## Amino acids from hydrolysed insoluble polymers of Synechocystis sp. PCC 6803 across a sinusoidal light-dark cycle

The cyanobacterium Synechocystis sp. PCC 6803 was entrained in photobioreactors to a daily cycle in which light rises and falls as a sine wave, peaking at 1,600 µmol photons m⁻² s⁻¹. Time is counted from light onset at 7 am, with the day-to-night transition at 12 h. Cells were sampled over 24 hours, soluble metabolites were extracted away, and the insoluble pellet, mostly protein, was acid-hydrolysed. Its amino acids were then measured per cell by GC-MS after silyl derivatization. Acid hydrolysis recovers cysteine as cystine, and glutamine as glutamate or pyroglutamate.

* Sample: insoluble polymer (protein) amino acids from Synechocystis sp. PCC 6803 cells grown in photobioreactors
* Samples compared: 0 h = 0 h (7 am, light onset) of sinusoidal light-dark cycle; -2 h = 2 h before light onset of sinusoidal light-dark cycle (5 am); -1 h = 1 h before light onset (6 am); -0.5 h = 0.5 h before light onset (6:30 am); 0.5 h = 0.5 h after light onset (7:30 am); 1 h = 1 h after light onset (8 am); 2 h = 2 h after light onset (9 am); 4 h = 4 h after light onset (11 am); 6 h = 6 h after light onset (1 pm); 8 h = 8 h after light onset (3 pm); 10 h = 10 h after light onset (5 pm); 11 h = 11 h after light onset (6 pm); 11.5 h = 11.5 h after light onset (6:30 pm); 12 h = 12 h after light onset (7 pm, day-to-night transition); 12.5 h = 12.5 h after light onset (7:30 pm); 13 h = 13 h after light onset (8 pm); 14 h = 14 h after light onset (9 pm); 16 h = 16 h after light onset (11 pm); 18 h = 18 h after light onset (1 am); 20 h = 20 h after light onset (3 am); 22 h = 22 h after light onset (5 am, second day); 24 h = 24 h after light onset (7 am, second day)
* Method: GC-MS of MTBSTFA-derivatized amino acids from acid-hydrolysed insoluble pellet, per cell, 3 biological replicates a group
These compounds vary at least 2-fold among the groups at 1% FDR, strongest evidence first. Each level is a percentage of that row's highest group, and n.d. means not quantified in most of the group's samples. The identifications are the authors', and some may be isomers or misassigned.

| compound | 0 h | -2 h | -1 h | -0.5 h | 0.5 h | 1 h | 2 h | 4 h | 6 h | 8 h | 10 h | 11 h | 11.5 h | 12 h | 12.5 h | 13 h | 14 h | 16 h | 18 h | 20 h | 22 h | 24 h |
| --- | --- | --- | --- | --- | --- | --- | --- | --- | --- | --- | --- | --- | --- | --- | --- | --- | --- | --- | --- | --- | --- | --- |
| Cystine | 36 | 37 | 48 | 33 | 35 | 48 | 92 | 69 | 100 | 49 | 72 | 84 | 39 | 21 | 27 | 11 | 11 | 19 | 15 | 8 | 11 | 69 |
| Serine | 56 | 63 | 76 | 57 | 46 | 36 | 78 | 82 | 100 | 86 | 55 | 58 | 39 | 38 | 36 | 10 | 11 | 19 | 19 | 10 | 18 | 51 |
| Arginine | 58 | 64 | 76 | 58 | 60 | 68 | 93 | 93 | 100 | 73 | 55 | 54 | 51 | 40 | 44 | 37 | 41 | 44 | 44 | 34 | 36 | 44 |
| Threonine | 59 | 48 | 52 | 48 | 45 | 23 | 80 | 68 | 100 | 72 | 64 | 73 | 49 | 28 | 40 | 29 | 12 | 26 | 30 | 18 | 27 | 62 |
| Proline | 74 | 73 | 82 | 69 | 71 | 73 | 90 | 85 | 100 | 83 | 69 | 65 | 61 | 50 | 56 | 50 | 49 | 55 | 56 | 49 | 53 | 51 |
| Glycine | 80 | 77 | 87 | 78 | 75 | 77 | 93 | 88 | 100 | 88 | 68 | 65 | 58 | 53 | 56 | 47 | 44 | 55 | 50 | 45 | 51 | 55 |
| Lysine | 71 | 69 | 79 | 65 | 68 | 74 | 86 | 80 | 100 | 85 | 70 | 64 | 59 | 43 | 57 | 47 | 44 | 55 | 51 | 45 | 50 | 50 |
| Histidine | 71 | 70 | 82 | 68 | 67 | 75 | 91 | 80 | 100 | 86 | 69 | 64 | 58 | 51 | 54 | 43 | 40 | 52 | 49 | 38 | 46 | 50 |
| Tyrosine | 73 | 71 | 81 | 71 | 66 | 70 | 91 | 79 | 100 | 80 | 67 | 68 | 58 | 43 | 49 | 41 | 39 | 49 | 53 | 39 | 45 | 56 |
| Phenylalanine | 77 | 76 | 82 | 71 | 74 | 78 | 92 | 85 | 100 | 85 | 72 | 67 | 63 | 54 | 58 | 50 | 46 | 57 | 56 | 47 | 53 | 52 |

The protein amino acids rise together to a maximum around 6 h, near the light peak, and fall to low per-cell levels through the night. This pattern fits protein building up during the light and then being shared out as cells divide. Serine, cystine and threonine swing most widely.